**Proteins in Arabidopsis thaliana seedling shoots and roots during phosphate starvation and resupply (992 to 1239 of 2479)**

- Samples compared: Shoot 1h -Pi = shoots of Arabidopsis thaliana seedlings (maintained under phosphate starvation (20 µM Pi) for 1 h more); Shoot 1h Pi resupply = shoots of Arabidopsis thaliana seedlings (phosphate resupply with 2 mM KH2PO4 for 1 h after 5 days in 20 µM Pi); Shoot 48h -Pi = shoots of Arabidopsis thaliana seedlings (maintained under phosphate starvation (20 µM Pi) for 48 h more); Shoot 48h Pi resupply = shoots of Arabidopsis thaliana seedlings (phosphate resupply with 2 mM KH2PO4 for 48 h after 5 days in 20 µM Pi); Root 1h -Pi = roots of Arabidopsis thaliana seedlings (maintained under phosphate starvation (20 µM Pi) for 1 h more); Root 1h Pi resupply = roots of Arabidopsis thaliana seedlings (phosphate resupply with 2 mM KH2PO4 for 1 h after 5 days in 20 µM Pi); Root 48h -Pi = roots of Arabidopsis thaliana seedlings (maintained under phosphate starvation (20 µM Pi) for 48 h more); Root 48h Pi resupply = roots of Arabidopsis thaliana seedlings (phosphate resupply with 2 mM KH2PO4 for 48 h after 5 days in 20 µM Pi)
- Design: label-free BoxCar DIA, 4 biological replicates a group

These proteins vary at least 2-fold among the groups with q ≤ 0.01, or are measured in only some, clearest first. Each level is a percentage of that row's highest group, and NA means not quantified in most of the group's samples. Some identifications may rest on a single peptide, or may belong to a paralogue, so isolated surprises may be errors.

Gene	Name	Shoot 1h -Pi	Shoot 1h Pi resupply	Shoot 48h -Pi	Shoot 48h Pi resupply	Root 1h -Pi	Root 1h Pi resupply	Root 48h -Pi	Root 48h Pi resupply
PUR2	Phosphoribosylamine--glycine ligase, chloroplastic	88	98	100	85	31	35	40	50
At2g27000	CYP705A8	67	40	21	19	100	88	77	98
AT4G22010.1		99	100	82	79	46	46	39	39
RPL7AA	Large ribosomal subunit protein eL8z	51	50	39	86	97	100	83	95
XTH23	Probable xyloglucan endotransglucosylase/hydrolase protein 23	100	93	93	53	39	28	33	32
AT5G43400.1		39	38	39	32	92	85	81	100
LSM8	Sm-like protein LSM8	65	61	47	100	21	20	16	20
CYSD2	Bifunctional L-3-cyanoalanine synthase/cysteine synthase D2	31	31	31	29	68	72	69	100
LTPG20	Non-specific lipid transfer protein GPI-anchored 20	51	29	30	12	86	65	100	74
At1g09740	(thale cress) hypothetical protein	30	45	27	33	77	70	96	100
At1g18440	Peptidyl-tRNA hydrolase, chloroplastic	69	100	26	68	NA	9	NA	18
BGLU40	Beta-glucosidase 40	92	72	72	100	28	20	20	34
TGD1	Protein TRIGALACTOSYLDIACYLGLYCEROL 1, chloroplastic	87	81	100	86	34	26	37	30
At4g24340	At4g24340	25	18	21	22	93	62	58	100
CYP71B22	Cytochrome P450 71B22	41	57	63	100	15	15	16	22
AT5G17710.1		40	100	35	73	14	14	12	25
RFS6	Probable galactinol--sucrose galactosyltransferase 6	32	28	27	100	24	26	25	81
ABCG35	ABC transporter G family member 35	37	37	24	20	100	99	95	84
CWINV1	Beta-fructofuranosidase, insoluble isoenzyme CWINV1	52	37	45	30	100	86	91	87
At3g13060	YTH domain-containing family protein	12	19	13	12	98	100	90	84
ATHX	Thioredoxin X, chloroplastic	95	76	83	100	65	NA	68	9
PER70	Peroxidase 70	100	95	81	49	28	26	27	28
CYT1	Mannose-1-phosphate guanylyltransferase 1	80	72	100	81	29	27	36	29
At1g16870	Small ribosomal subunit protein mS29	34	30	26	33	82	100	77	77
GPT1	Glucose-6-phosphate/phosphate translocator 1, chloroplastic	60	56	61	19	74	90	100	76
At1g60080	Ribosomal RNA-processing protein 43	NA	NA	21	23	100	83	60	82
CATHB2	Cathepsin B-like protease 2	40	40	37	27	100	88	80	68
GLU2	Ferredoxin-dependent glutamate synthase 2, chloroplastic	46	49	43	35	95	90	100	91
At1g33490	E3 ubiquitin-protein ligase	70	68	67	100	20	21	22	31
PUMPKIN	Uridylate kinase PUMPKIN, chloroplastic	15	18	16	100	7	15	23	10
GASA1	Gibberellin-regulated protein 1	33	67	37	100	18	19	20	19
CuAOalpha2	Amine oxidase [copper-containing] alpha 2, peroxisomal	67	60	100	70	12	NA	NA	NA
SCPL11	Serine carboxypeptidase-like 11	43	39	45	33	94	93	97	100
At5g23535	(thale cress) hypothetical protein	20	20	18	49	77	100	74	68
BBD1	Bifunctional nuclease 1	NA	NA	NA	100	NA	10	NA	12
SSL12	Protein STRICTOSIDINE SYNTHASE-LIKE 12	41	37	35	33	98	94	90	100
ADF8	Actin-depolymerizing factor 8	56	44	41	16	100	90	91	80
LAX3	Auxin transporter-like protein 3	NA	25	NA	29	50	46	68	100
At1g11820	Glucan endo-1,3-beta-glucosidase 1	83	100	82	55	12	11	12	12
PPC3	Phosphoenolpyruvate carboxylase 3	63	59	59	37	99	95	100	66
At2g43540	At2g43540	100	71	89	56	21	33	28	23
RPS3B	Small ribosomal subunit protein uS3y	37	26	28	83	84	85	81	100
AAC3	ADP,ATP carrier protein 3, mitochondrial	72	100	68	89	26	25	32	29
RGXT3	UDP-D-xylose:L-fucose alpha-1,3-D-xylosyltransferase 3	15	29	16	15	80	65	100	83
TIM	Triosephosphate isomerase, chloroplastic	82	100	95	63	32	33	35	32
At1g18720	At1g18720/F6A14_17	77	96	76	100	34	32	28	39
BOU	Mitochondrial carnitine/acylcarnitine carrier-like protein	79	95	100	77	36	31	32	36
PAP15	Purple acid phosphatase 15	39	40	34	19	100	83	93	97
TIK	TIR domain-containing protein	42	39	30	26	96	75	100	85
At3g20920	Translocation protein SEC62	35	32	40	31	96	99	87	100
LECRK41	L-type lectin-domain containing receptor kinase IV.1	88	100	79	24	14	17	24	12
OEP37	Outer envelope pore protein 37, chloroplastic	67	70	78	100	15	24	17	27
ALAAT2	Alanine aminotransferase 2, mitochondrial	93	93	100	94	25	25	18	28
At5g38020	At5g38020	63	43	48	9	72	53	78	100
At3g04470	Uncharacterized protein At3g04470	22	21	16	17	100	70	80	84
FSD2	Superoxide dismutase [Fe] 2, chloroplastic	74	85	61	100	15	24	20	25
At3g14620	Putative cytochrome P450	64	100	19	65	6	NA	5	24
CRRSP55	Cysteine-rich repeat secretory protein 55	85	76	100	77	27	23	32	35
At5g26110	non-specific serine/threonine protein kinase	NA	26	NA	7	65	88	74	100
At3g12760	Defective in cullin neddylation protein	37	23	41	17	100	79	96	94
AAE3	Oxalate--CoA ligase	93	100	88	96	41	44	48	52
PCMP-E67	Pentatricopeptide repeat-containing protein At1g71490	26	28	28	12	59	58	100	86
OPR1	12-oxophytodienoate reductase 1	88	100	85	68	25	32	38	19
OPT3	Oligopeptide transporter 3	56	56	100	84	21	16	15	12
At4g23470	PLAC8 family protein	68	19	38	26	100	86	76	89
PER73	Peroxidase 73	26	26	31	17	100	87	71	59
AT3G20960.1		29	14	23	20	64	48	58	100
RFS2	Probable galactinol--sucrose galactosyltransferase 2	31	31	29	44	31	28	33	100
AIH	Agmatine deiminase	28	NA	NA	NA	19	32	43	100
At3g02650	Small ribosomal subunit protein mS80 (rPPR6)	28	31	34	26	100	97	88	98
TBL16	Protein trichome birefringence-like 16	7	NA	100	22	54	47	53	48
At5g61350	Probable receptor-like protein kinase At5g61350	26	7	25	15	95	100	65	88
RPL27AB/RPL27AC	Large ribosomal subunit protein uL15y	37	32	32	61	96	100	73	95
DGAT2	Diacylglycerol O-acyltransferase 2	NA	NA	62	19	100	78	65	75
APR1	5'-adenylylsulfate reductase 1, chloroplastic	74	84	45	100	45	32	21	42
RH10	DEAD-box ATP-dependent RNA helicase 10	19	29	17	100	42	40	43	45
BDX	Protein BIIDXI	100	93	53	76	23	26	20	19
CYP71B26	Cytochrome P450 71B26	85	86	94	100	30	33	37	46
SCPL22	Serine carboxypeptidase-like 22	76	93	100	77	14	28	14	8
At5g65685	starch synthase	88	100	91	57	22	29	12	27
LECRK17	L-type lectin-domain containing receptor kinase I.7	79	96	100	23	33	26	47	26
FACT	Fatty alcohol:caffeoyl-CoA acyltransferase	33	37	34	25	74	70	100	65
At4g14930	(thale cress) hypothetical protein	68	100	75	69	18	19	14	13
GDH2	Glutamate dehydrogenase 2	48	44	46	30	100	75	79	96
At3g04650	AT3g04650/F7O18_13	29	43	22	100	NA	NA	NA	9
LSH6	Protein LIGHT-DEPENDENT SHORT HYPOCOTYLS 6	69	58	54	100	21	20	15	18
DHAR1	Glutathione S-transferase DHAR1, mitochondrial	92	86	100	53	35	36	39	30
CuAOgamma1	Amine oxidase [copper-containing] gamma 1	36	25	26	26	92	72	78	100
At3g51140	DnaJ (DUF3353)	79	100	70	78	17	19	16	19
EMB2001	GTP-binding protein At2g22870	82	65	73	100	13	NA	NA	12
CYP51G1	Sterol 14-demethylase	40	35	36	50	99	100	87	79
AT3G47800.1		92	95	100	93	44	33	44	44
LTP1	Non-specific lipid-transfer protein 1	93	100	96	69	40	26	16	48
At5g06060	Tropinone reductase homolog At5g06060	81	100	94	80	39	32	35	35
RPL27B	Large ribosomal subunit protein eL27y	48	54	40	100	96	89	87	98
GASA7	Gibberellin-regulated protein 7	100	69	92	64	16	31	13	23
PPR336	Small ribosomal subunit protein mS86 (rPPR1)	13	13	18	26	100	62	42	64
EXPA3	Expansin-A3	100	84	74	44	13	14	11	15
SOT18	Cytosolic sulfotransferase 18	50	55	49	35	92	86	100	86
GSTU8	Glutathione S-transferase U8	37	25	54	18	57	51	100	59
CLPP3	ATP-dependent Clp protease proteolytic subunit 3, chloroplastic	92	72	100	81	17	18	15	19
CRK2	Cysteine-rich receptor-like protein kinase 2	100	94	96	91	30	21	28	38
At3g14780	Callose synthase	25	24	25	14	88	80	100	87
At4g22505	Bifunctional inhibitor/lipid-transfer protein/seed storage 2S albumin superfamily protein	39	39	22	17	100	93	48	44
AK2	Aspartokinase 2, chloroplastic	68	63	53	100	16	22	18	11
GDPDL1	Glycerophosphodiester phosphodiesterase GDPDL1	86	92	100	90	18	21	22	26
RPL34A	Large ribosomal subunit protein eL34z	28	33	33	73	100	81	82	77
STR15	Rhodanese-like domain-containing protein 15, chloroplastic	40	44	40	100	9	NA	19	24
MES10	Methylesterase 10	85	60	92	100	17	NA	13	12
At3g44620	acid phosphatase	85	100	81	84	13	12	17	16
MDAR3	Monodehydroascorbate reductase 3	37	30	21	33	96	100	67	91
KEA2	K(+) efflux antiporter 2, chloroplastic	83	100	87	60	42	39	39	33
At1g77330	1-aminocyclopropane-1-carboxylate oxidase 5	11	39	22	12	81	100	77	87
HMT3	Homocysteine S-methyltransferase 3	80	54	69	5	100	74	55	94
MSL2	Mechanosensitive ion channel protein 2, chloroplastic	69	100	98	82	31	20	33	27
GRF8	14-3-3-like protein G-BOX factor 14 kappa	49	47	50	38	89	86	75	100
LRX5	Leucine-rich repeat extensin-like protein 5	41	70	61	100	26	21	11	15
CPP1	Protein CHAPERONE-LIKE PROTEIN OF POR1, chloroplastic	65	51	45	100	20	24	20	17
SBT1.7	Subtilisin-like protease SBT1.7	83	94	78	100	32	39	30	32
TRX9	Thioredoxin H9	30	21	41	10	65	100	73	92
DEGP8	Protease Do-like 8, chloroplastic	100	89	80	75	16	29	20	16
PAP85	Vicilin-like seed storage protein At3g22640	100	64	65	69	21	7	16	11
SHM2	Serine hydroxymethyltransferase 2, mitochondrial	91	89	100	81	37	42	42	44
At2g28790	Pathogenesis-related thaumatin superfamily protein	51	33	42	19	100	91	90	75
RPN9B	26S proteasome non-ATPase regulatory subunit 13 homolog B	28	41	39	32	89	100	64	76
VPS36	Vacuolar protein sorting-associated protein 36	32	32	35	23	62	59	100	55
RPSaA	Small ribosomal subunit protein uS2z	50	54	41	85	88	97	90	100
At2g35800	EF-hand domain-containing protein	82	100	99	50	13	11	34	11
PGDH1	D-3-phosphoglycerate dehydrogenase 1, chloroplastic	96	80	100	69	46	43	42	38
RBOHD	Respiratory burst oxidase homolog protein D	90	92	100	91	33	47	34	29
At4g31810	Small ribosomal subunit protein mS47	32	36	33	43	88	100	88	93
FIB1	rRNA 2'-O-methyltransferase fibrillarin 1	34	41	37	100	72	93	76	74
At2g18940	Pentatricopeptide repeat-containing protein At2g18940, chloroplastic	16	24	NA	100	5	NA	NA	NA
NHL1	NDR1/HIN1-like protein 1	86	100	92	54	38	34	24	32
BHLH129	Transcription factor bHLH129	93	91	100	69	33	22	10	18
At2g25830	Probable transcriptional regulatory protein At2g25830	86	73	100	83	28	24	23	19
At3g07320	glucan endo-1,3-beta-D-glucosidase	46	49	33	34	96	100	93	75
PGRL1B	PGR5-like protein 1B, chloroplastic	100	94	87	70	15	NA	25	31
GYRBC/GYRBM	DNA gyrase subunit B, chloroplastic	49	62	66	100	41	38	38	36
PDC3	Pyruvate decarboxylase 3	19	17	31	26	88	100	77	91
At1g71910	At1g71910	80	82	39	100	17	18	21	18
LTP2	Non-specific lipid-transfer protein 2	100	65	55	50	29	23	14	34
RGP2	UDP-arabinopyranose mutase 2	52	53	52	42	97	88	96	100
ACA8	Calcium-transporting ATPase 8, plasma membrane-type	50	51	45	36	100	95	95	78
GMD1	GDP-mannose 4,6 dehydratase 1	25	20	34	17	94	100	76	92
BAHD1	BAHD acyltransferase At5g47980	19	13	14	10	67	61	30	100
IMDH1	3-isopropylmalate dehydrogenase 1, chloroplastic	45	46	46	37	100	98	100	82
CSD1	Superoxide dismutase [Cu-Zn] 1	43	31	17	17	100	72	63	74
BAM3	Beta-amylase 3, chloroplastic	100	63	48	57	43	40	18	11
OSCA3.1	Hyperosmolality-gated Ca2+ permeable channel 3.1	59	62	55	35	100	91	85	69
ELF5A-1	Eukaryotic translation initiation factor 5A-1	31	29	35	29	74	89	83	100
RACK1B	Small ribosomal subunit protein RACK1y	39	44	39	100	92	98	84	93
FBA3	Fructose-bisphosphate aldolase 3, chloroplastic	61	55	64	36	100	95	98	92
DAP	LL-diaminopimelate aminotransferase, chloroplastic	94	100	92	86	52	53	44	48
At2g26230	Uricase	50	46	59	34	90	100	83	91
AT5G16660.1		68	100	83	73	30	25	31	25
LRX3	Leucine-rich repeat extensin-like protein 3	72	78	87	100	25	29	24	30
AT2G45510.1		36	39	42	34	97	83	100	91
At5g38930	Germin-like protein subfamily 1 member 10	22	17	19	24	100	100	73	97
MSRB9	Peptide methionine sulfoxide reductase B9	26	16	31	22	90	100	82	79
VHA-d2	V-type proton ATPase subunit d2	22	22	29	23	91	100	81	81
RPS31	Small ribosomal subunit protein bTHXc	56	39	40	100	NA	12	10	9
At1g30630	Coatomer subunit epsilon-1	21	29	38	54	77	82	100	96
SDC	Serine decarboxylase	32	40	17	42	78	83	65	100
BAG7	BAG family molecular chaperone regulator 7	60	54	45	37	98	93	100	88
XTH16/XTH15	Probable xyloglucan endotransglucosylase/hydrolase protein 16	92	100	90	80	20	19	27	28
NHL3	NDR1/HIN1-like protein 3	98	89	100	64	39	30	42	31
MAEA	Protein MAEA homolog	22	34	45	44	82	93	100	87
ISE2	DExH-box ATP-dependent RNA helicase DExH15 chloroplastic	93	100	72	90	27	5	41	30
XTH26	Probable xyloglucan endotransglucosylase/hydrolase protein 26	36	31	37	20	96	100	74	63
NPF5.16	Protein NRT1/ PTR FAMILY 5.16	35	30	17	48	100	75	71	92
AT5G16260.1		100	NA	NA	NA	NA	5	4	5
At2g26340	Expressed protein	100	85	89	60	18	13	17	16
At1g79260	Peroxynitrite isomerase Rv2717c	28	NA	12	NA	49	96	100	100
ECHIA	Probable enoyl-CoA hydratase 1, peroxisomal	46	39	49	38	100	94	92	98
At3g53560	Uncharacterized protein	100	78	87	86	18	33	18	20
At1g09500	AT1G09500 protein	47	84	100	36	11	NA	35	33
ABCB2	ABC transporter B family member 2	57	100	45	90	NA	10	NA	14
At5g17760	AAA-ATPase At5g17760	77	80	100	50	32	35	32	29
P4H5	Prolyl 4-hydroxylase 5	41	32	43	43	100	95	87	95
PHT1-7	Probable inorganic phosphate transporter 1-7	95	52	100	NA	6	NA	9	NA
At5g26190	Cysteine/Histidine-rich C1 domain family protein	56	32	49	28	100	50	77	67
ABCB26	ABC transporter B family member 26, chloroplastic	74	100	76	40	7	9	18	19
At1g33600	Leucine-rich repeat (LRR) family protein	100	91	97	87	75	7	18	NA
CIPK26	CBL-interacting serine/threonine-protein kinase 26	59	54	76	100	31	35	19	36
THAS1	Thalianol synthase 1	27	33	31	12	100	68	63	91
BIO2	Biotin synthase, mitochondrial	29	22	29	61	81	74	69	100
ASPG1	Protein ASPARTIC PROTEASE IN GUARD CELL 1	100	87	65	52	30	28	31	37
GLT1	Glutamate synthase 1 [NADH], chloroplastic	55	84	52	100	41	44	39	37
At4g09670	Uncharacterized oxidoreductase At4g09670	82	100	78	71	31	35	39	41
AT1G24793.1		31	31	39	27	89	76	86	100
EXL4	Protein EXORDIUM-like 4	86	100	86	81	28	30	31	28
At1g77700	Pathogenesis-related thaumatin superfamily protein	21	NA	11	8	52	95	87	100
PPA5	Soluble inorganic pyrophosphatase 5	61	57	66	33	81	86	100	66
At2g45990	Ribosomal RNA small subunit methyltransferase G	100	81	82	82	38	44	29	33
KTI12	Protein KTI12 homolog	67	84	100	79	36	45	49	32
At3g20940	(thale cress) hypothetical protein	21	17	22	17	66	42	38	100
UKL2	Uridine/cytidine kinase UKL1, chloroplastic	41	42	46	39	100	97	80	86
CAD4	Cinnamyl alcohol dehydrogenase 4	43	38	37	34	100	86	90	84
ndhS	NAD(P)H-quinone oxidoreductase subunit S, chloroplastic	22	74	100	74	NA	NA	5	NA
At2g33220	NADH dehydrogenase [ubiquinone] 1 alpha subcomplex subunit 13-B	41	35	37	33	96	90	82	100
At5g24460	Uncharacterized protein	81	74	100	56	33	31	35	34
At3g11320/At5g05820	Probable sugar phosphate/phosphate translocator At3g11320	22	19	24	19	93	71	100	81
APS2	ATP sulfurylase 2	82	92	100	81	47	33	46	36
PIP2-4	Probable aquaporin PIP2-4	49	48	47	38	96	100	82	86
PER72	Peroxidase 72	54	49	33	29	100	99	79	80
CHX16	Cation/H(+) antiporter 16	77	100	75	92	21	22	31	38
PRA1F2	PRA1 family protein F2	47	54	38	24	81	71	100	82
At3g26760	Alcohol dehydrogenase-like protein	9	23	22	18	90	100	87	93
SPP3B	Probable sucrose-phosphatase 3b	100	94	81	86	31	25	28	23
RPL4A	Large ribosomal subunit protein uL4z	44	46	44	70	85	100	79	89
PGM	Phosphoglycerate mutase-like protein	56	16	100	43	8	18	26	23
FSD1	Superoxide dismutase [Fe] 1, chloroplastic	78	100	95	89	38	40	39	56
At1g78915	At1g78915	71	100	64	49	15	NA	NA	NA
At5g22480	Zinc finger ZPR1-type domain-containing protein	22	34	35	35	89	89	100	69
AT5G54100.1		16	9	16	NA	61	83	65	100
NPC3	Non-specific phospholipase C3	39	31	38	27	97	100	75	68
At1g07360	Zinc finger CCCH domain-containing protein 4	8	15	31	24	100	89	82	92
At5g42250	Alcohol dehydrogenase-like 7	23	18	18	27	80	87	100	62
rpl22	Large ribosomal subunit protein uL22c	44	45	33	100	9	4	8	12
ASD1	Alpha-L-arabinofuranosidase 1	42	40	40	29	100	88	62	88
NDB2	External alternative NAD(P)H-ubiquinone oxidoreductase B2, mitochondrial	42	48	55	38	100	87	96	100
At3g07680	Transmembrane emp24 domain-containing protein p24beta2	39	22	45	32	95	77	100	100
IGMT1	Indole glucosinolate O-methyltransferase 1	39	34	24	29	64	81	57	100
PGIP1	Polygalacturonase inhibitor 1	97	78	100	53	40	36	39	26
At5g38940	Germin-like protein subfamily 1 member 11	45	34	28	24	85	89	59	100
TIP2-1	Aquaporin TIP2-1	91	100	77	82	45	45	43	37
TBL39	Protein trichome birefringence-like 39	7	NA	33	11	74	100	84	54
SBT1.3	Subtilisin-like protease SBT1.3	50	100	49	44	30	6	NA	10
GSTU18	Glutathione S-transferase U18	48	15	11	20	100	NA	82	NA
RPS13A	Small ribosomal subunit protein uS15z	48	41	43	87	100	95	81	96
KTI4	Kunitz trypsin inhibitor 4	40	33	35	26	66	63	59	100
REC1	Protein REDUCED CHLOROPLAST COVERAGE 1	42	50	40	100	16	37	31	5
RABA4A	Ras-related protein RABA4a	66	83	47	100	23	20	22	26
AT3G05990.1		20	16	NA	20	79	86	66	100
At5g17010	D-xylose-proton symporter-like 2	95	100	96	80	30	28	32	24
At5g23250	Succinate--CoA ligase [ADP-forming] subunit alpha-2, mitochondrial	59	57	55	42	85	96	87	100
At2g20060	Large ribosomal subunit protein uL4m	33	18	36	30	74	100	88	71
POLIA	DNA polymerase I A, chloroplastic/mitochondrial	39	49	39	100	16	NA	18	18
At1g60000	AT1G60000 protein	17	57	42	100	NA	NA	NA	6
PER31	Peroxidase 31	62	66	52	100	37	37	38	34
MRSA2	Peptide methionine sulfoxide reductase A2	43	27	39	31	100	90	94	100
At1g52330	Expressed protein	58	40	22	16	100	76	87	80
GPT2	Glucose-6-phosphate/phosphate translocator 2, chloroplastic	76	76	100	8	NA	NA	NA	20
PES	Pescadillo homolog	16	16	15	68	85	100	84	87
RH32	DEAD-box ATP-dependent RNA helicase 32	33	24	29	100	51	80	62	66
PHOT2	Phototropin-2	82	100	95	76	10	22	75	9
At1g06620	1-aminocyclopropane-1-carboxylate oxidase homolog 1	40	26	43	40	72	77	100	91